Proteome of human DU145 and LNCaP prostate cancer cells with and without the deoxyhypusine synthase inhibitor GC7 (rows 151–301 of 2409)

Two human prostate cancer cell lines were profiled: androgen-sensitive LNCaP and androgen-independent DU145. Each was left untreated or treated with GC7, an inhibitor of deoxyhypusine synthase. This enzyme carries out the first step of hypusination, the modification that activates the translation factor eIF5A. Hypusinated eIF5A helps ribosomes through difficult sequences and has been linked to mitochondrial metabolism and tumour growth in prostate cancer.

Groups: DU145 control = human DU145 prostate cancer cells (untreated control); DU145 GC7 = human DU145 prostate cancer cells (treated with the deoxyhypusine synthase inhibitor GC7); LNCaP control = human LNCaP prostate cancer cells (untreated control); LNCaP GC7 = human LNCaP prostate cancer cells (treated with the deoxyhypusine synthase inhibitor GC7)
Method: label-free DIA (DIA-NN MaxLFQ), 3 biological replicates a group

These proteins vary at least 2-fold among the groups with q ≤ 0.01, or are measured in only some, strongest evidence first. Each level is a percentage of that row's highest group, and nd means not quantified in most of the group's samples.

PLS1, Plastin-1 | DU145 control = 91, DU145 GC7 = 100, LNCaP control = 14, LNCaP GC7 = 14
AMACR, Alpha-methylacyl-CoA racemase | DU145 control = 9, DU145 GC7 = 10, LNCaP control = 99, LNCaP GC7 = 100
NIBAN1, Protein Niban 1 | DU145 control = 47, DU145 GC7 = 100, LNCaP control = 10, LNCaP GC7 = 17
CTSH, Pro-cathepsin H | DU145 control = 6, DU145 GC7 = nd, LNCaP control = 93, LNCaP GC7 = 100
CORO1C, Coronin-1C | DU145 control = 99, DU145 GC7 = 100, LNCaP control = 13, LNCaP GC7 = 13
F13A1, Coagulation factor XIII A chain | DU145 control = 89, DU145 GC7 = 100, LNCaP control = nd, LNCaP GC7 = 6
SUCLG2, Succinate--CoA ligase [GDP-forming] subunit beta, mitochondrial | DU145 control = 24, DU145 GC7 = 7, LNCaP control = 100, LNCaP GC7 = 79
MGLL, Monoglyceride lipase | DU145 control = 97, DU145 GC7 = 100, LNCaP control = 8, LNCaP GC7 = nd
PTGR2, Prostaglandin reductase 2 | DU145 control = 16, DU145 GC7 = 17, LNCaP control = 99, LNCaP GC7 = 100
DPP9, Dipeptidyl peptidase 9 | DU145 control = 96, DU145 GC7 = 100, LNCaP control = 18, LNCaP GC7 = 18
FHL1, Four and a half LIM domains protein 1 | DU145 control = 79, DU145 GC7 = 100, LNCaP control = 9, LNCaP GC7 = 13
MCL1, Induced myeloid leukemia cell differentiation protein Mcl-1 | DU145 control = 100, DU145 GC7 = 77, LNCaP control = 15, LNCaP GC7 = 9
ARHGAP5, Rho GTPase-activating protein 5 | DU145 control = 100, DU145 GC7 = 99, LNCaP control = 15, LNCaP GC7 = 15
SPTBN2, Spectrin beta chain, non-erythrocytic 2 | DU145 control = 15, DU145 GC7 = 16, LNCaP control = 98, LNCaP GC7 = 100
HMGCS1, Hydroxymethylglutaryl-CoA synthase, cytoplasmic | DU145 control = 100, DU145 GC7 = 73, LNCaP control = 17, LNCaP GC7 = 14
BCAR1, Breast cancer anti-estrogen resistance protein 1 | DU145 control = 93, DU145 GC7 = 100, LNCaP control = 20, LNCaP GC7 = 18
CRYL1, Lambda-crystallin homolog | DU145 control = nd, DU145 GC7 = 10, LNCaP control = 94, LNCaP GC7 = 100
ECI1, Enoyl-CoA delta isomerase 1, mitochondrial | DU145 control = 22, DU145 GC7 = 16, LNCaP control = 100, LNCaP GC7 = 93
TAP1, Antigen peptide transporter 1 | DU145 control = 100, DU145 GC7 = 99, LNCaP control = 16, LNCaP GC7 = 18
LRBA, Lipopolysaccharide-responsive and beige-like anchor protein | DU145 control = 15, DU145 GC7 = 16, LNCaP control = 99, LNCaP GC7 = 100
CEP170, Centrosomal protein of 170 kDa | DU145 control = 92, DU145 GC7 = 100, LNCaP control = 16, LNCaP GC7 = 15
TP53I3, Quinone oxidoreductase PIG3 | DU145 control = 97, DU145 GC7 = 100, LNCaP control = 16, LNCaP GC7 = 12
TMEM63A, Mechanosensitive cation channel TMEM63A | DU145 control = 76, DU145 GC7 = 100, LNCaP control = 15, LNCaP GC7 = 8
PLCB4, 1-phosphatidylinositol 4,5-bisphosphate phosphodiesterase beta-4 | DU145 control = 8, DU145 GC7 = 13, LNCaP control = 100, LNCaP GC7 = 87
CMC2, COX assembly mitochondrial protein 2 homolog | DU145 control = 9, DU145 GC7 = nd, LNCaP control = 89, LNCaP GC7 = 100
MGST2, Microsomal glutathione S-transferase 2 | DU145 control = 13, DU145 GC7 = 14, LNCaP control = 100, LNCaP GC7 = 95
ETFA, Electron transfer flavoprotein subunit alpha, mitochondrial | DU145 control = 22, DU145 GC7 = 18, LNCaP control = 100, LNCaP GC7 = 94
ARFGEF3, Brefeldin A-inhibited guanine nucleotide-exchange protein 3 | DU145 control = 6, DU145 GC7 = 9, LNCaP control = 100, LNCaP GC7 = 98
ETFB, Electron transfer flavoprotein subunit beta | DU145 control = 20, DU145 GC7 = 19, LNCaP control = 100, LNCaP GC7 = 98
RBM47, RNA-binding protein 47 | DU145 control = 14, DU145 GC7 = 11, LNCaP control = 97, LNCaP GC7 = 100
PTPN12, Tyrosine-protein phosphatase non-receptor type 12 | DU145 control = 88, DU145 GC7 = 100, LNCaP control = 17, LNCaP GC7 = 16
DRG2, Developmentally-regulated GTP-binding protein 2 | DU145 control = 22, DU145 GC7 = 20, LNCaP control = 98, LNCaP GC7 = 100
LTA4H, Leukotriene A-4 hydrolase | DU145 control = 93, DU145 GC7 = 100, LNCaP control = 20, LNCaP GC7 = 20
UGP2, UTP--glucose-1-phosphate uridylyltransferase | DU145 control = 95, DU145 GC7 = 100, LNCaP control = 20, LNCaP GC7 = 20
NAPA, Alpha-soluble NSF attachment protein | DU145 control = 20, DU145 GC7 = 18, LNCaP control = 100, LNCaP GC7 = 96
ISOC2, Isochorismatase domain-containing protein 2 | DU145 control = 17, DU145 GC7 = 12, LNCaP control = 100, LNCaP GC7 = 94
TIMM8A, Mitochondrial import inner membrane translocase subunit Tim8 A | DU145 control = nd, DU145 GC7 = 9, LNCaP control = 78, LNCaP GC7 = 100
NFKB2, Nuclear factor NF-kappa-B p100 subunit | DU145 control = 90, DU145 GC7 = 100, LNCaP control = 17, LNCaP GC7 = 17
NME3, Nucleoside diphosphate kinase 3 | DU145 control = 16, DU145 GC7 = 19, LNCaP control = 98, LNCaP GC7 = 100
CYRIB, CYFIP-related Rac1 interactor B | DU145 control = 100, DU145 GC7 = 98, LNCaP control = 20, LNCaP GC7 = 21
ACOX1, Peroxisomal acyl-coenzyme A oxidase 1 | DU145 control = 22, DU145 GC7 = 18, LNCaP control = 89, LNCaP GC7 = 100
TPD52L1, Tumor protein D53 | DU145 control = 11, DU145 GC7 = 12, LNCaP control = 89, LNCaP GC7 = 100
CAPNS1, Calpain small subunit 1 | DU145 control = 94, DU145 GC7 = 100, LNCaP control = 19, LNCaP GC7 = 19
CD276, CD276 antigen | DU145 control = 20, DU145 GC7 = 16, LNCaP control = 95, LNCaP GC7 = 100
CDH1, Cadherin-1 | DU145 control = 17, DU145 GC7 = 18, LNCaP control = 97, LNCaP GC7 = 100
ACTN1, Alpha-actinin-1 | DU145 control = 87, DU145 GC7 = 100, LNCaP control = 20, LNCaP GC7 = 19
PRELID1, PRELI domain-containing protein 1, mitochondrial | DU145 control = nd, DU145 GC7 = 8, LNCaP control = 47, LNCaP GC7 = 100
FBXO2, F-box only protein 2 | DU145 control = 81, DU145 GC7 = 100, LNCaP control = 18, LNCaP GC7 = 15
SPINT1, Kunitz-type protease inhibitor 1 | DU145 control = 16, DU145 GC7 = 13, LNCaP control = 91, LNCaP GC7 = 100
NMT1, Glycylpeptide N-tetradecanoyltransferase 1 | DU145 control = 89, DU145 GC7 = 100, LNCaP control = 19, LNCaP GC7 = 21
FKBP10, Peptidyl-prolyl cis-trans isomerase FKBP10 | DU145 control = 15, DU145 GC7 = 15, LNCaP control = 100, LNCaP GC7 = 99
MAP3K20, Mitogen-activated protein kinase kinase kinase 20 | DU145 control = 97, DU145 GC7 = 100, LNCaP control = 17, LNCaP GC7 = 16
GLT8D1, Glycosyltransferase 8 domain-containing protein 1 | DU145 control = 90, DU145 GC7 = 100, LNCaP control = 11, LNCaP GC7 = 12
NADK2, NAD kinase 2, mitochondrial | DU145 control = 21, DU145 GC7 = 18, LNCaP control = 100, LNCaP GC7 = 95
AK4, Adenylate kinase 4, mitochondrial | DU145 control = 22, DU145 GC7 = 23, LNCaP control = 97, LNCaP GC7 = 100
ERLIN1, Erlin-1 | DU145 control = 91, DU145 GC7 = 100, LNCaP control = 16, LNCaP GC7 = 19
PRAF2, PRA1 family protein 2 | DU145 control = 11, DU145 GC7 = 10, LNCaP control = 100, LNCaP GC7 = 89
LDLR, Low-density lipoprotein receptor | DU145 control = 100, DU145 GC7 = 53, LNCaP control = 20, LNCaP GC7 = 12
MYO1B, Unconventional myosin-Ib | DU145 control = 79, DU145 GC7 = 100, LNCaP control = 18, LNCaP GC7 = 15
DCAF11, DDB1- and CUL4-associated factor 11 | DU145 control = 13, DU145 GC7 = 14, LNCaP control = 92, LNCaP GC7 = 100
MCTP2, Multiple C2 and transmembrane domain-containing protein 2 | DU145 control = 9, DU145 GC7 = 9, LNCaP control = 100, LNCaP GC7 = 95
CKB, Creatine kinase B-type | DU145 control = 23, DU145 GC7 = 22, LNCaP control = 99, LNCaP GC7 = 100
PTBP3, Polypyrimidine tract-binding protein 3 | DU145 control = 100, DU145 GC7 = 98, LNCaP control = 19, LNCaP GC7 = 22
PARP4, Protein mono-ADP-ribosyltransferase PARP4 | DU145 control = 100, DU145 GC7 = 81, LNCaP control = 14, LNCaP GC7 = 14
PFKP, ATP-dependent 6-phosphofructokinase, platelet type | DU145 control = 90, DU145 GC7 = 100, LNCaP control = 21, LNCaP GC7 = 21
CTH, Cystathionine gamma-lyase | DU145 control = 11, DU145 GC7 = 20, LNCaP control = 71, LNCaP GC7 = 100
CTPS2, CTP synthase 2 | DU145 control = 18, DU145 GC7 = 22, LNCaP control = 98, LNCaP GC7 = 100
LMO7, LIM domain only protein 7 | DU145 control = 85, DU145 GC7 = 100, LNCaP control = nd, LNCaP GC7 = 2
TBC1D30, TBC1 domain family member 30 | DU145 control = 9, DU145 GC7 = 9, LNCaP control = 100, LNCaP GC7 = 90
COBLL1, Cordon-bleu protein-like 1 | DU145 control = 10, DU145 GC7 = 10, LNCaP control = 100, LNCaP GC7 = 98
FLNB, Filamin-B | DU145 control = 79, DU145 GC7 = 100, LNCaP control = 18, LNCaP GC7 = 18
NMT2, Glycylpeptide N-tetradecanoyltransferase 2 | DU145 control = 99, DU145 GC7 = 100, LNCaP control = 14, LNCaP GC7 = 19
TTC19, Tetratricopeptide repeat protein 19, mitochondrial | DU145 control = 15, DU145 GC7 = 15, LNCaP control = 100, LNCaP GC7 = 99
FCHO2, F-BAR domain only protein 2 | DU145 control = 89, DU145 GC7 = 100, LNCaP control = 14, LNCaP GC7 = 18
NAGLU, Alpha-N-acetylglucosaminidase | DU145 control = 20, DU145 GC7 = 23, LNCaP control = 96, LNCaP GC7 = 100
PCCA, Propionyl-CoA carboxylase alpha chain, mitochondrial | DU145 control = 19, DU145 GC7 = 18, LNCaP control = 100, LNCaP GC7 = 92
MRPL39, Large ribosomal subunit protein mL39 | DU145 control = 51, DU145 GC7 = 9, LNCaP control = 100, LNCaP GC7 = 30
PPIB, Peptidyl-prolyl cis-trans isomerase B | DU145 control = 23, DU145 GC7 = 25, LNCaP control = 99, LNCaP GC7 = 100
RPS27L, Ribosomal protein eS27-like | DU145 control = nd, DU145 GC7 = 9, LNCaP control = 86, LNCaP GC7 = 100
CBL, E3 ubiquitin-protein ligase CBL | DU145 control = 94, DU145 GC7 = 100, LNCaP control = 14, LNCaP GC7 = 18
G6PD, Glucose-6-phosphate 1-dehydrogenase | DU145 control = 92, DU145 GC7 = 100, LNCaP control = 21, LNCaP GC7 = 21
STK39, STE20/SPS1-related proline-alanine-rich protein kinase | DU145 control = 19, DU145 GC7 = 22, LNCaP control = 96, LNCaP GC7 = 100
DECR2, Peroxisomal 2,4-dienoyl-CoA reductase [(3E)-enoyl-CoA-producing] | DU145 control = 7, DU145 GC7 = 8, LNCaP control = 93, LNCaP GC7 = 100
GDPD1, Lysophospholipase D GDPD1 | DU145 control = 11, DU145 GC7 = 13, LNCaP control = 95, LNCaP GC7 = 100
SFXN2, Sideroflexin-2 | DU145 control = 17, DU145 GC7 = 20, LNCaP control = 97, LNCaP GC7 = 100
GGCT, Gamma-glutamylcyclotransferase | DU145 control = 23, DU145 GC7 = 23, LNCaP control = 93, LNCaP GC7 = 100
WDR4, tRNA (guanine-N(7)-)-methyltransferase non-catalytic subunit WDR4 | DU145 control = 93, DU145 GC7 = 100, LNCaP control = 19, LNCaP GC7 = 21
SVIL, Supervillin | DU145 control = 91, DU145 GC7 = 100, LNCaP control = 13, LNCaP GC7 = 14
MAN2A1, Alpha-mannosidase 2 | DU145 control = 80, DU145 GC7 = 100, LNCaP control = 18, LNCaP GC7 = 20
RAP2B, Ras-related protein Rap-2b | DU145 control = 99, DU145 GC7 = 100, LNCaP control = 16, LNCaP GC7 = 21
TDP2, Tyrosyl-DNA phosphodiesterase 2 | DU145 control = 100, DU145 GC7 = 96, LNCaP control = 18, LNCaP GC7 = 12
MRPL4, Large ribosomal subunit protein uL4m | DU145 control = 43, DU145 GC7 = 6, LNCaP control = 100, LNCaP GC7 = 39
ITGA5, Integrin alpha-5 | DU145 control = 89, DU145 GC7 = 100, LNCaP control = 15, LNCaP GC7 = 19
FUCA1, Tissue alpha-L-fucosidase | DU145 control = 18, DU145 GC7 = 16, LNCaP control = 97, LNCaP GC7 = 100
EEFSEC, Selenocysteine-specific elongation factor | DU145 control = 19, DU145 GC7 = 20, LNCaP control = 100, LNCaP GC7 = 98
TUFM, Elongation factor Tu, mitochondrial | DU145 control = 69, DU145 GC7 = 5, LNCaP control = 100, LNCaP GC7 = 77
FAM162A, Protein FAM162A | DU145 control = 22, DU145 GC7 = 20, LNCaP control = 100, LNCaP GC7 = 99
STUB1, E3 ubiquitin-protein ligase CHIP | DU145 control = 23, DU145 GC7 = 24, LNCaP control = 95, LNCaP GC7 = 100
SUGT1, Protein SGT1 homolog | DU145 control = 100, DU145 GC7 = 100, LNCaP control = 26, LNCaP GC7 = 21
VAT1, Synaptic vesicle membrane protein VAT-1 homolog | DU145 control = 89, DU145 GC7 = 100, LNCaP control = 23, LNCaP GC7 = 23
PRDX2, Peroxiredoxin-2 | DU145 control = 20, DU145 GC7 = 21, LNCaP control = 98, LNCaP GC7 = 100
GPX8, Probable glutathione peroxidase 8 | DU145 control = 97, DU145 GC7 = 100, LNCaP control = 14, LNCaP GC7 = 14
SMG9, Nonsense-mediated mRNA decay factor SMG9 | DU145 control = 87, DU145 GC7 = 100, LNCaP control = 17, LNCaP GC7 = 19
FKBP9, Peptidyl-prolyl cis-trans isomerase FKBP9 | DU145 control = 100, DU145 GC7 = 84, LNCaP control = 18, LNCaP GC7 = 19
ATG2A, Autophagy-related protein 2 homolog A | DU145 control = 98, DU145 GC7 = 100, LNCaP control = 20, LNCaP GC7 = 18
APBB2, Amyloid beta precursor protein binding family B member 2 | DU145 control = 100, DU145 GC7 = 98, LNCaP control = nd, LNCaP GC7 = 9
S100A11, Protein S100-A11 | DU145 control = 100, DU145 GC7 = 97, LNCaP control = 20, LNCaP GC7 = 20
ANXA3, Annexin A3 | DU145 control = 92, DU145 GC7 = 100, LNCaP control = nd, LNCaP GC7 = 8
AKAP1, A-kinase anchor protein 1, mitochondrial | DU145 control = 19, DU145 GC7 = 22, LNCaP control = 96, LNCaP GC7 = 100
PLEC, Plectin | DU145 control = 89, DU145 GC7 = 100, LNCaP control = 21, LNCaP GC7 = 20
RTN1, Reticulon-1 | DU145 control = nd, DU145 GC7 = 4, LNCaP control = 100, LNCaP GC7 = 99
HSPD1, 60 kDa heat shock protein, mitochondrial | DU145 control = 25, DU145 GC7 = 26, LNCaP control = 99, LNCaP GC7 = 100
PLPP6, Polyisoprenoid diphosphate/phosphate phosphohydrolase PLPP6 | DU145 control = 9, DU145 GC7 = 18, LNCaP control = 94, LNCaP GC7 = 100
PKP3, Plakophilin-3 | DU145 control = 21, DU145 GC7 = 21, LNCaP control = 100, LNCaP GC7 = 100
PEPD, Xaa-Pro dipeptidase | DU145 control = 96, DU145 GC7 = 100, LNCaP control = 24, LNCaP GC7 = 22
SLC26A2, Sulfate transporter | DU145 control = 91, DU145 GC7 = 100, LNCaP control = 16, LNCaP GC7 = 13
AGFG1, Arf-GAP domain and FG repeat-containing protein 1 | DU145 control = 73, DU145 GC7 = 100, LNCaP control = 19, LNCaP GC7 = 21
SRM, Spermidine synthase | DU145 control = 25, DU145 GC7 = 26, LNCaP control = 100, LNCaP GC7 = 99
AUH, Methylglutaconyl-CoA hydratase, mitochondrial | DU145 control = 21, DU145 GC7 = 17, LNCaP control = 100, LNCaP GC7 = 100
NDUFA4, Cytochrome c oxidase subunit NDUFA4 | DU145 control = 27, DU145 GC7 = 16, LNCaP control = 88, LNCaP GC7 = 100
PRKACB, cAMP-dependent protein kinase catalytic subunit beta | DU145 control = 20, DU145 GC7 = 24, LNCaP control = 100, LNCaP GC7 = 90
ECH1, Delta(3,5)-Delta(2,4)-dienoyl-CoA isomerase, mitochondrial | DU145 control = 26, DU145 GC7 = 22, LNCaP control = 100, LNCaP GC7 = 98
FDXR, NADPH:adrenodoxin oxidoreductase, mitochondrial | DU145 control = 26, DU145 GC7 = 17, LNCaP control = 100, LNCaP GC7 = 92
TRIP13, Pachytene checkpoint protein 2 homolog | DU145 control = 98, DU145 GC7 = 100, LNCaP control = 23, LNCaP GC7 = 22
PDHA1, Pyruvate dehydrogenase E1 component subunit alpha, somatic form, mitochondrial | DU145 control = 34, DU145 GC7 = 15, LNCaP control = 100, LNCaP GC7 = 84
PBXIP1, Pre-B-cell leukemia transcription factor-interacting protein 1 | DU145 control = 93, DU145 GC7 = 100, LNCaP control = 14, LNCaP GC7 = 17
GRK2, Beta-adrenergic receptor kinase 1 | DU145 control = 25, DU145 GC7 = 21, LNCaP control = 100, LNCaP GC7 = 98
ELMO2, Engulfment and cell motility protein 2 | DU145 control = 94, DU145 GC7 = 100, LNCaP control = 24, LNCaP GC7 = 21
ARPC1B, Actin-related protein 2/3 complex subunit 1B | DU145 control = 100, DU145 GC7 = 97, LNCaP control = 19, LNCaP GC7 = 21
SLC25A11, Mitochondrial 2-oxoglutarate/malate carrier protein | DU145 control = 22, DU145 GC7 = 23, LNCaP control = 93, LNCaP GC7 = 100
MARS2, Methionine--tRNA ligase, mitochondrial | DU145 control = 14, DU145 GC7 = 14, LNCaP control = 100, LNCaP GC7 = 100
MICAL2, [F-actin]-monooxygenase MICAL2 | DU145 control = 74, DU145 GC7 = 100, LNCaP control = 16, LNCaP GC7 = 13
STAT3, Signal transducer and activator of transcription 3 | DU145 control = 100, DU145 GC7 = 97, LNCaP control = 23, LNCaP GC7 = 24
GCAT, 2-amino-3-ketobutyrate coenzyme A ligase, mitochondrial | DU145 control = 8, DU145 GC7 = nd, LNCaP control = 100, LNCaP GC7 = 58
FAM120C, Constitutive coactivator of PPAR-gamma-like protein 2 | DU145 control = 15, DU145 GC7 = 13, LNCaP control = 88, LNCaP GC7 = 100
EZR, Ezrin | DU145 control = 99, DU145 GC7 = 100, LNCaP control = 26, LNCaP GC7 = 26
THTPA, Thiamine-triphosphatase | DU145 control = 12, DU145 GC7 = 16, LNCaP control = 100, LNCaP GC7 = 96
FKBP4, Peptidyl-prolyl cis-trans isomerase FKBP4 | DU145 control = 26, DU145 GC7 = 27, LNCaP control = 100, LNCaP GC7 = 100
TLE1/TLE3, Transducin-like enhancer protein 1 | DU145 control = 27, DU145 GC7 = 19, LNCaP control = 97, LNCaP GC7 = 100
SEC23B, Protein transport protein Sec23B | DU145 control = 23, DU145 GC7 = 23, LNCaP control = 100, LNCaP GC7 = 98
PFKM, ATP-dependent 6-phosphofructokinase, muscle type | DU145 control = 24, DU145 GC7 = 24, LNCaP control = 100, LNCaP GC7 = 100
GAA, Lysosomal alpha-glucosidase | DU145 control = 22, DU145 GC7 = 23, LNCaP control = 100, LNCaP GC7 = 100
RB1CC1, RB1-inducible coiled-coil protein 1 | DU145 control = 7, DU145 GC7 = nd, LNCaP control = 100, LNCaP GC7 = 92
TM7SF2, Delta(14)-sterol reductase TM7SF2 | DU145 control = 16, DU145 GC7 = 18, LNCaP control = 92, LNCaP GC7 = 100
CXADR, Coxsackievirus and adenovirus receptor | DU145 control = 97, DU145 GC7 = 100, LNCaP control = 19, LNCaP GC7 = 19
PCCB, Propionyl-CoA carboxylase beta chain, mitochondrial | DU145 control = 23, DU145 GC7 = 17, LNCaP control = 100, LNCaP GC7 = 84
DHRS4, Dehydrogenase/reductase SDR family member 4 | DU145 control = 18, DU145 GC7 = 19, LNCaP control = 100, LNCaP GC7 = 98
BCAT2, Branched-chain-amino-acid aminotransferase, mitochondrial | DU145 control = 23, DU145 GC7 = 21, LNCaP control = 100, LNCaP GC7 = 92
LONP2, Lon protease homolog 2, peroxisomal | DU145 control = 16, DU145 GC7 = 10, LNCaP control = 90, LNCaP GC7 = 100
SDC1, Syndecan-1 | DU145 control = 100, DU145 GC7 = 98, LNCaP control = 10, LNCaP GC7 = 10
AP1G2, AP-1 complex subunit gamma-like 2 | DU145 control = 24, DU145 GC7 = 19, LNCaP control = 100, LNCaP GC7 = 100